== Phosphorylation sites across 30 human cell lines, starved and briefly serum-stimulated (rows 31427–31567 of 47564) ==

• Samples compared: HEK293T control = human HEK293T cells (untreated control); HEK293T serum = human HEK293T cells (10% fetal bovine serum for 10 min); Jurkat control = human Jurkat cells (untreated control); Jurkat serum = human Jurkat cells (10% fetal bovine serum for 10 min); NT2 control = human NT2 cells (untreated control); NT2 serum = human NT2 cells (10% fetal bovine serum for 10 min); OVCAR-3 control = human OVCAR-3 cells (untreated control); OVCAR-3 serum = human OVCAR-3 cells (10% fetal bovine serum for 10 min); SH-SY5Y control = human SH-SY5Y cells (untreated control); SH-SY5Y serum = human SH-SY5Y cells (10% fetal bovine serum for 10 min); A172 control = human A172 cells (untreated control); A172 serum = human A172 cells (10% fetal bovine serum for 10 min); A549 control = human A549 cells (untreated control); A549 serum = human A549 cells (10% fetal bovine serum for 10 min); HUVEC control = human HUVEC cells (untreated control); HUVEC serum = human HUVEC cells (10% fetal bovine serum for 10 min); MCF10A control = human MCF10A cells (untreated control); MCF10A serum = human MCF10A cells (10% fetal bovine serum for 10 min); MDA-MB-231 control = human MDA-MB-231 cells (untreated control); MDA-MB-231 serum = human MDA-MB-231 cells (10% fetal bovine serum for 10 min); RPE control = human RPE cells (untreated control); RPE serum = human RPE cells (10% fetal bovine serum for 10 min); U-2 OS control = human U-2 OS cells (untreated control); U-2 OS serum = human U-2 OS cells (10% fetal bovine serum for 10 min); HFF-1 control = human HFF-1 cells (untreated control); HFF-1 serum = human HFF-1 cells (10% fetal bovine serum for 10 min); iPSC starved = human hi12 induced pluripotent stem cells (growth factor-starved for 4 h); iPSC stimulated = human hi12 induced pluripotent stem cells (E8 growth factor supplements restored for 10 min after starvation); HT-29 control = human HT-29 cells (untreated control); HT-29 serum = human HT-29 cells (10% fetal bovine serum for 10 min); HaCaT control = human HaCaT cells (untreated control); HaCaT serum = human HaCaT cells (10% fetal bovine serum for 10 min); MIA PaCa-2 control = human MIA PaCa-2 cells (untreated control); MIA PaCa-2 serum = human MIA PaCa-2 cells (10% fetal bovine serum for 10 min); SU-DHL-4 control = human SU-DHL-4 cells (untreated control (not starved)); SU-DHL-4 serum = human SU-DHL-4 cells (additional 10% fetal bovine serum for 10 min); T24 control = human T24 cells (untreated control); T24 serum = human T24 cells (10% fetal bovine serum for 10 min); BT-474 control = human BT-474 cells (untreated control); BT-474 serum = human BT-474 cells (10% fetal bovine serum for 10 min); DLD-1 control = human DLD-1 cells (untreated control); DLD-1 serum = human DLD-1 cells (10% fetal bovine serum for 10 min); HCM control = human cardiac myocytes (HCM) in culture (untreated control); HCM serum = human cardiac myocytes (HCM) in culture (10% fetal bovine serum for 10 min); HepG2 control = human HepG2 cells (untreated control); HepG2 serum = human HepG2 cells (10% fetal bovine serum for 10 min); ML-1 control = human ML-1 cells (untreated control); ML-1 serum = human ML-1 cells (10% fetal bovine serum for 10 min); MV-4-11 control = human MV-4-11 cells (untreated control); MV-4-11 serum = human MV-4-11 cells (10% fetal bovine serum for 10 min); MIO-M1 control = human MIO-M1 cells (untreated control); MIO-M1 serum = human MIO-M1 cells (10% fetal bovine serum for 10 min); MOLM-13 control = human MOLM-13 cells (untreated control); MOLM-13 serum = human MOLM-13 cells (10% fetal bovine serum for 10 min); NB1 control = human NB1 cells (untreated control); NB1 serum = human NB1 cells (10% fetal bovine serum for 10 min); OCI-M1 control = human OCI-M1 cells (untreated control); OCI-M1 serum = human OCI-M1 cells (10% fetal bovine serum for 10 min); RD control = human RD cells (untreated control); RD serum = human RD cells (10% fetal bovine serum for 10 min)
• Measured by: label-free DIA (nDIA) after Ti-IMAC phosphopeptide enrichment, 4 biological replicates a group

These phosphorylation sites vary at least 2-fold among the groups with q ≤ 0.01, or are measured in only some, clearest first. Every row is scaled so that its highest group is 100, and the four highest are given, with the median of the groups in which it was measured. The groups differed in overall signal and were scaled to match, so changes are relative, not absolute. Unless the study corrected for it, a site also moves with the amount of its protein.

PLEKHA5 S930 [Q9HAU0]: SH-SY5Y serum (100), NB1 serum (67), SH-SY5Y control (3), NB1 control (<1); SEPHS1 S392 [P49903]: NT2 control (100), NT2 serum (72), SH-SY5Y control (43), OCI-M1 control (36), median of 12 (27); KMT2D T366 [O14686]: SU-DHL-4 serum (100), MOLM-13 control (75), OCI-M1 control (68), OCI-M1 serum (66), median of 36 (26); CC2D1B S209 [Q5T0F9]: MIO-M1 serum (100), HFF-1 serum (65), RPE serum (65), HFF-1 control (29), median of 14 (10); DBP S161 [Q10586]: SU-DHL-4 control (100), SU-DHL-4 serum (89), MIA PaCa-2 control (56), U-2 OS control (40), median of 14 (22); HYCC2 T30 [Q8IXS8]: NB1 control (100), NB1 serum (86), A172 control (65), A172 serum (59), median of 14 (36); CLDN6 T202 [P56747]: NT2 control (100), NT2 serum (79), iPSC starved (65), iPSC stimulated (65), median of 6 (65); TNIK S660 [Q9UKE5]: iPSC starved (100), iPSC stimulated (97), OVCAR-3 serum (89), OVCAR-3 control (74), median of 12 (32); TBC1D30 S800 [Q9Y2I9]: BT-474 control (100), BT-474 serum (96), OVCAR-3 serum (17), HUVEC serum (16), median of 16 (4); UBFD1 T165 [O14562]: iPSC stimulated (100), iPSC starved (90), ML-1 control (74), HepG2 serum (64), median of 18 (33); GATAD2B S129 [Q8WXI9]: BT-474 serum (100), BT-474 control (100), RD serum (91), SH-SY5Y serum (89), median of 58 (44); IRAG1 S481 [Q9Y6F6]: HFF-1 serum (100), HFF-1 control (23), HCM serum (9), HCM control (1); ATG16L1 S331 [Q676U5]: MDA-MB-231 serum (100), OVCAR-3 serum (98), DLD-1 control (95), MDA-MB-231 control (92), median of 22 (62); NUP214 S678 [P35658]: HepG2 control (100), HepG2 serum (99), SU-DHL-4 control (97), SU-DHL-4 serum (89), median of 60 (54); PER2 S786 [O15055]: BT-474 serum (100), DLD-1 control (23), MOLM-13 serum (21), MOLM-13 control (15), median of 18 (6); SFMBT1 T742 [Q9UHJ3]: HEK293T control (100), MOLM-13 serum (58), HEK293T serum (53), MOLM-13 control (33), median of 8 (33); SALL2 S802 [Q9Y467]: iPSC stimulated (100), iPSC starved (48), NT2 serum (13), NT2 control (<1); GLI2 S824 [P10070]: U-2 OS serum (100), NB1 serum (91), MIO-M1 serum (49), U-2 OS control (49), median of 16 (17); DENND4A S1251 [Q7Z401]: ML-1 serum (100), ML-1 control (88), HaCaT control (80), HEK293T serum (52), median of 20 (16); NOS3 S53 [P29474]: HUVEC control (100), HUVEC serum (85), HepG2 control (5), HepG2 serum (2); MARK1 S624 [Q9P0L2]: NT2 control (100), NT2 serum (65), HEK293T control (60), HEK293T serum (53), median of 8 (44); POLR2A S1913 [P24928]: HepG2 serum (100), HT-29 serum (100), NT2 control (97), HT-29 control (95), median of 60 (66); CLINT1 S299 [Q14677]: A172 serum (100), HFF-1 control (100), A172 control (99), Jurkat control (95), median of 60 (63); IRX2 T289 [Q9BZI1]: BT-474 control (100), BT-474 serum (62), iPSC starved (50), MCF10A serum (50), median of 10 (18); KDR Y1214 [P35968]: HUVEC control (100), HUVEC serum (99), HCM control (19), HCM serum (13), median of 8 (12); SEPTIN9 T235 [Q9UHD8]: HFF-1 serum (100), DLD-1 serum (94), HT-29 control (77), OVCAR-3 control (58), median of 26 (26); PI4KA S1466 [P42356]: HFF-1 control (100), ML-1 control (52), HUVEC control (40), RPE control (39), median of 20 (9); ADGRL3 S1395 [Q9HAR2]: NB1 control (100), NB1 serum (65), U-2 OS control (51), OVCAR-3 control (43), median of 14 (15); WIZ S1079 [O95785]: RD serum (100), BT-474 serum (76), iPSC stimulated (75), OCI-M1 control (73), median of 30 (36); APC S747 [P25054]: NT2 control (100), NT2 serum (100), MCF10A serum (32), T24 serum (17), median of 6 (17).
MPRIP S540 [Q6WCQ1]: RPE serum (100), MDA-MB-231 serum (92), ML-1 serum (40), MCF10A serum (33), median of 10 (9); ZFR T550 [Q96KR1]: U-2 OS serum (100), DLD-1 serum (20), OVCAR-3 serum (16), U-2 OS control (16), median of 12 (3); CASK S314 [O14936]: HCM serum (100), HCM control (85), NB1 serum (20), NB1 control (19), median of 8 (13); CENPC S55 [Q03188]: BT-474 serum (100), SH-SY5Y control (55), RD serum (54), RD control (50), median of 6 (50); ATXN2 S521 [Q99700]: OVCAR-3 serum (100), OVCAR-3 control (83), MDA-MB-231 serum (69), MDA-MB-231 control (64), median of 12 (31); IGSF11 S425 [Q5DX21]: A549 control (100), A549 serum (83), U-2 OS control (6), U-2 OS serum (5); BSN S108 [Q9UPA5]: NB1 control (100), NB1 serum (72), SH-SY5Y control (48), SH-SY5Y serum (40), median of 10 (7); CACNB3 S138 [P54284]: OVCAR-3 control (100), HFF-1 serum (76), U-2 OS control (73), T24 control (72), median of 28 (29); CENPL S39 [Q8N0S6]: BT-474 control (100), BT-474 serum (98), RD control (85), RD serum (62), median of 22 (12); HNRNPM S225 [P52272]: SU-DHL-4 control (100), SU-DHL-4 serum (74), OCI-M1 control (49), OCI-M1 serum (45), median of 16 (16); MTMR14 S626 [Q8NCE2]: MCF10A serum (100), HCM control (94), MCF10A control (61), HCM serum (61), median of 34 (23); PRRC2A S1186 [P48634]: Jurkat serum (100), DLD-1 control (87), Jurkat control (75), iPSC starved (51), median of 16 (38); BUD13 Y280 [Q9BRD0]: NT2 control (100), A549 control (68), RPE control (66), A549 serum (64), median of 26 (14); SCAF1 S498 and/or S500 [Q9H7N4]: HT-29 control (100), HT-29 serum (98), SH-SY5Y control (79), SH-SY5Y serum (77), median of 60 (50); THRAP3 S315 [Q9Y2W1]: Jurkat serum (100), Jurkat control (97), HUVEC control (87), HaCaT control (86), median of 60 (59); PPP1R13L S152 [Q8WUF5]: MCF10A serum (100), MCF10A control (80), U-2 OS control (63), ML-1 serum (52), median of 16 (30); SCARF1 S605 [Q14162]: HUVEC control (100), HUVEC serum (50), iPSC starved (2), iPSC stimulated (<1); SF3B3 T1200 [Q15393]: NT2 control (100), OCI-M1 serum (97), OCI-M1 control (88), NT2 serum (85), median of 60 (59); KIAA1671 S92 [Q9BY89]: HaCaT control (100), T24 control (74), HaCaT serum (58), iPSC starved (53), median of 8 (47); ENAH T119 [Q8N8S7]: U-2 OS control (100), HEK293T control (96), HEK293T serum (61), U-2 OS serum (55), median of 12 (21); FN1 S2445 [P02751]: HFF-1 control (100), HFF-1 serum (56), HCM control (41), HCM serum (37), median of 6 (37); MTCL1 T1831 [Q9Y4B5]: A549 control (100), MIA PaCa-2 control (<1), A549 serum (<1), MIA PaCa-2 serum (<1); C11orf68 S53 [Q9H3H3]: SU-DHL-4 serum (100), T24 control (88), U-2 OS serum (60), RPE serum (46), median of 24 (16); DLG1 S834 [Q12959]: MCF10A control (100), RPE control (91), NT2 control (85), MDA-MB-231 control (79), median of 12 (50); TNRC6B S1612 [Q9UPQ9]: OVCAR-3 serum (100), OVCAR-3 control (75), iPSC stimulated (63), T24 control (62), median of 30 (35); ZNF827 S160 [Q17R98]: A549 serum (100), A549 control (89), HFF-1 serum (43), HEK293T serum (29), median of 10 (16); DIDO1 S1019 [Q9BTC0]: SU-DHL-4 control (100), SU-DHL-4 serum (76), NB1 control (64), MV-4-11 serum (64), median of 26 (41); SGSM2 S637 [O43147]: BT-474 control (100), HFF-1 control (53), HFF-1 serum (21), HCM control (15), median of 16 (5); FHDC1 S561 [Q9C0D6]: OVCAR-3 control (100), iPSC stimulated (100), iPSC starved (80), OVCAR-3 serum (36), median of 8 (21); SSH2 S1070 [Q76I76]: MV-4-11 serum (100), NB1 serum (95), NB1 control (94), SH-SY5Y control (72), median of 18 (33).
CCDC77 S36 [Q9BR77]: OCI-M1 control (100), OCI-M1 serum (83), NT2 serum (58), MOLM-13 control (36), median of 14 (17); SHTN1 S233 [A0MZ66]: OVCAR-3 serum (100), HepG2 serum (66), HepG2 control (41), OVCAR-3 control (23), median of 16 (8); ATG2B S1526 [Q96BY7]: HCM control (100), HCM serum (64), HFF-1 serum (48), NB1 control (46), median of 26 (21); NES S276 [P48681]: RD control (100), RD serum (90), ML-1 control (7), ML-1 serum (3); KMT2A S2350 [Q03164]: T24 control (100), HT-29 control (51), HEK293T control (39), OVCAR-3 control (37), median of 20 (19); TNS3 T1214 [Q68CZ2]: HFF-1 control (100), A549 control (27), MIO-M1 control (26), MIO-M1 serum (20), median of 12 (4); ELP1 S867 [O95163]: HEK293T serum (100), A549 serum (66), Jurkat control (64), MDA-MB-231 serum (62), median of 28 (31); MRNIP S67 [Q6NTE8]: HCM serum (100), HCM control (86), MCF10A serum (4), MCF10A control (2); KMT2C Y2174 [Q8NEZ4]: BT-474 serum (100), MV-4-11 serum (69), MV-4-11 control (57), BT-474 control (44), median of 6 (44); PBK T26 [Q96KB5]: OVCAR-3 control (100), MIO-M1 serum (58), MV-4-11 control (48), MV-4-11 serum (45), median of 18 (25); RETREG1 S149 [Q9H6L5]: A172 control (100), A172 serum (78), DLD-1 control (51), DLD-1 serum (46), median of 10 (16); FLG S601 [P20930]: OVCAR-3 control (100), OVCAR-3 serum (82), HaCaT control (7), HaCaT serum (3); STXBP5 S785 [Q5T5C0]: MIA PaCa-2 serum (100), MIA PaCa-2 control (76), HaCaT control (72), T24 serum (60), median of 12 (48); MTHFD1 T35 [P11586]: HaCaT control (100), DLD-1 control (100), MIA PaCa-2 control (87), HaCaT serum (82), median of 34 (46); DCDC2 S240 [Q9UHG0]: OVCAR-3 control (100), A549 serum (96), A549 control (79), OVCAR-3 serum (66), median of 8 (35); PRICKLE3 S594 [O43900]: MCF10A serum (100), HFF-1 serum (84), ML-1 control (54), ML-1 serum (49), median of 18 (39); RFFL S242 and/or T245 [Q8WZ73]: HepG2 serum (100), HepG2 control (92), MOLM-13 serum (49), MOLM-13 control (49), median of 6 (49); BCLAF1 S531 [Q9NYF8]: HEK293T control (100), SH-SY5Y control (89), HEK293T serum (88), HFF-1 control (87), median of 60 (52); TESK1 S525 [Q15569]: U-2 OS serum (100), U-2 OS control (45), HFF-1 serum (41), OVCAR-3 serum (32), median of 12 (20); ABCF3 S308 [Q9NUQ8]: MOLM-13 serum (100), MOLM-13 control (96), SU-DHL-4 control (35), ML-1 control (22), median of 12 (20); PROX1 S295 [Q92786]: HepG2 serum (100), HepG2 control (91), SH-SY5Y serum (72), SH-SY5Y control (48), median of 6 (48); TUBB4B S339 [P68371]: RD control (100), SH-SY5Y control (98), A172 serum (98), RD serum (97), median of 30 (66); PDE3B S26 [Q13370]: HT-29 control (100), MV-4-11 serum (91), HT-29 serum (49), MOLM-13 serum (49), median of 10 (11); IQGAP1 S1362 [P46940]: HFF-1 control (100), A172 control (79), RPE control (61), HUVEC control (52), median of 26 (24); NELFE S368 [P18615]: iPSC stimulated (100), SU-DHL-4 serum (69), iPSC starved (60), Jurkat control (56), median of 22 (18); PLEKHG2 S1307 [Q9H7P9]: OVCAR-3 serum (100), OVCAR-3 control (48), ML-1 serum (12), HFF-1 serum (10), median of 8 (8); SIPA1L3 T1702 [O60292]: OVCAR-3 control (100), OVCAR-3 serum (66), RD control (27), HEK293T serum (6), median of 8 (3); PPP1R7 S349 [Q15435]: BT-474 serum (100), BT-474 control (20), HCM serum (17), OCI-M1 control (16), median of 10 (9); WDR17 Y1260 [Q8IZU2]: iPSC stimulated (100), iPSC starved (<1); GSPT1 S62 [P15170]: MIO-M1 serum (100), HCM control (73), HepG2 serum (70), MIO-M1 control (69), median of 58 (29).
POLH S512 [Q9Y253]: SU-DHL-4 control (100), SU-DHL-4 serum (78), RD control (9), RD serum (<1); BPTF S1769 [Q12830]: HT-29 control (100), HT-29 serum (91), SU-DHL-4 control (56), SU-DHL-4 serum (47), median of 6 (47); RB1CC1 S667 [Q8TDY2]: iPSC stimulated (100), RPE control (97), SU-DHL-4 control (94), SU-DHL-4 serum (83), median of 42 (51); INPP5D S1057 [Q92835]: OCI-M1 serum (100), OCI-M1 control (89), MV-4-11 serum (81), MV-4-11 control (70), median of 10 (27); ZBTB43 Y148 [O43298]: MCF10A serum (100), SH-SY5Y serum (48), MDA-MB-231 serum (46), HaCaT control (44), median of 20 (17); XPC S61 [Q01831]: T24 serum (100), SU-DHL-4 serum (26), HCM serum (22), T24 control (17), median of 20 (8); AKNA S1206 [Q7Z591]: SU-DHL-4 serum (100), SU-DHL-4 control (72), A172 serum (70), A172 control (33), median of 10 (19); ARHGAP32 S1934 [A7KAX9]: HaCaT serum (100), HaCaT control (99), DLD-1 control (18), BT-474 control (15), median of 12 (8); TAF4 T47 [O00268]: DLD-1 serum (100), BT-474 serum (65), HepG2 serum (60), ML-1 serum (55), median of 26 (19); PEAK1 T891 [Q9H792]: HFF-1 control (100), HCM serum (43), HCM control (39), HFF-1 serum (33), median of 10 (13); TEPSIN T147 [Q96N21]: NB1 serum (100), U-2 OS serum (87), NB1 control (78), RD serum (68), median of 20 (39); TP53BP1 S834 [Q12888]: RD serum (100), U-2 OS serum (72), RD control (65), OVCAR-3 serum (28), median of 8 (20); MCM7 S314 [P33993]: SU-DHL-4 serum (100), SU-DHL-4 control (57), Jurkat control (10), Jurkat serum (5), median of 6 (5); ITPR2 S2636 [Q14571]: MCF10A serum (100), MCF10A control (86), NB1 control (12), SU-DHL-4 control (7), median of 8 (5); TNS1 Y1463 [Q9HBL0]: RPE control (100), HFF-1 control (53), HFF-1 serum (49), RPE serum (<1); PTBP1 S485 [P26599]: SU-DHL-4 control (100), MV-4-11 control (29), MIA PaCa-2 serum (29), ML-1 control (25), median of 32 (9); LSM14A T384 [Q8ND56]: MIO-M1 control (100), OVCAR-3 serum (96), HCM control (80), OVCAR-3 control (47), median of 6 (47); SATB2 S294 [Q9UPW6]: OCI-M1 control (100), DLD-1 serum (89), DLD-1 control (88), OCI-M1 serum (85), median of 16 (42); FBXO38 S876 [Q6PIJ6]: HCM serum (100), T24 serum (55), HepG2 control (38), T24 control (27), median of 20 (7); IGSF9B Y928 [Q9UPX0]: NB1 serum (100), NB1 control (2), MCF10A serum (<1), MCF10A control (<1); SPRY1 S20 [O43609]: RD serum (100), RD control (94), HepG2 control (41), HepG2 serum (20), median of 6 (20); AKAP12 S290 [Q02952]: T24 serum (100), HCM serum (81), OVCAR-3 serum (48), OVCAR-3 control (7), median of 6 (7); NUP107 T82 [P57740]: RD serum (100), RD control (74), HEK293T control (53), NT2 control (50), median of 24 (17); PELP1 S481 [Q8IZL8]: HaCaT control (100), HaCaT serum (93), MIA PaCa-2 serum (91), SU-DHL-4 control (87), median of 60 (51); ATAD2 S696 [Q6PL18]: MOLM-13 serum (100), MOLM-13 control (86), Jurkat control (29), Jurkat serum (19), median of 8 (17); PNRC1 T175 [Q12796]: MIO-M1 serum (100), NT2 control (81), NT2 serum (69), HCM serum (62), median of 22 (24); PLEC Y4664 [Q15149]: MDA-MB-231 serum (100), MDA-MB-231 control (84), T24 control (57), T24 serum (46), median of 8 (15); POM121 S174 [Q96HA1]: HT-29 serum (100), MOLM-13 control (90), A172 control (87), A549 serum (72), median of 18 (33); CDK11B S65 [P21127]: HepG2 serum (100), HepG2 control (89), DLD-1 serum (80), DLD-1 control (75), median of 60 (56); TNS2 S118 [Q63HR2]: HFF-1 serum (100), RPE control (89), RPE serum (69), HUVEC control (63), median of 16 (28).
VASP S46 [P50552]: MV-4-11 serum (100), MV-4-11 control (58), MOLM-13 serum (41), OCI-M1 control (29), median of 10 (21); CEP128 S31 [Q6ZU80]: MV-4-11 control (100), T24 control (99), SH-SY5Y control (96), SU-DHL-4 serum (77), median of 50 (44); TESK1 S364 [Q15569]: A172 serum (100), A172 control (71), U-2 OS control (44), DLD-1 serum (34), median of 14 (16); TSPAN10 S341 [Q9H1Z9]: RPE serum (100), RPE control (32), ML-1 serum (29), HFF-1 serum (15), median of 8 (15); RBX1 T9 [P62877]: iPSC starved (100), iPSC stimulated (93), OCI-M1 control (88), NB1 control (82), median of 54 (38); GPBP1 S260 [Q86WP2]: OCI-M1 serum (100), OCI-M1 control (90), MOLM-13 serum (31), NB1 control (19), median of 12 (17); HECW1 S68 [Q76N89]: A172 control (100), A172 serum (81), HFF-1 control (80), iPSC starved (60), median of 18 (42); PDE4DIP S1383 [Q5VU43]: HCM serum (100), HCM control (47), MIO-M1 serum (17), MIO-M1 control (<1); ATIC S34 [P31939]: HepG2 control (100), HepG2 serum (100), Jurkat serum (59), RD control (56), median of 38 (28); ADNP S607 [Q9H2P0]: Jurkat control (100), SU-DHL-4 serum (86), SU-DHL-4 control (39), MDA-MB-231 serum (15), median of 8 (12); ROBO4 S636 [Q8WZ75]: HUVEC serum (100), HUVEC control (57), MDA-MB-231 serum (14), MDA-MB-231 control (2); ATP10D T523 [Q9P241]: RPE control (100), RPE serum (77), HUVEC control (75), MIO-M1 control (60), median of 14 (15); MCTP2 S869 [Q6DN12]: SU-DHL-4 control (100), SU-DHL-4 serum (71), OCI-M1 serum (7), OCI-M1 control (6), median of 6 (6); CPNE4 Y8 [Q96A23]: ML-1 control (100), ML-1 serum (16), OVCAR-3 control (3), OVCAR-3 serum (<1); TRPS1 S388 [Q9UHF7]: OVCAR-3 control (100), NB1 control (16), NB1 serum (3), OVCAR-3 serum (<1); CLK2 S142 [P49760]: U-2 OS serum (100), iPSC stimulated (94), NT2 serum (65), U-2 OS control (44), median of 44 (19); MDC1 S544 [Q14676]: MIO-M1 serum (100), HaCaT serum (92), HT-29 serum (68), HCM control (48), median of 32 (14); DAPP1 T271 [Q9UN19]: SU-DHL-4 control (100), SU-DHL-4 serum (69), OVCAR-3 serum (3), OVCAR-3 control (2); ALPK3 T526 [Q96L96]: RD control (100), RD serum (96), HT-29 control (60), HT-29 serum (40), median of 10 (15); ROBO1 Y1114 [Q9Y6N7]: RD control (100), RD serum (62), HEK293T serum (37), HEK293T control (33), median of 6 (33); MAP3K20 S3 [Q9NYL2]: MCF10A serum (100), MCF10A control (43), T24 control (17), ML-1 serum (12), median of 10 (9).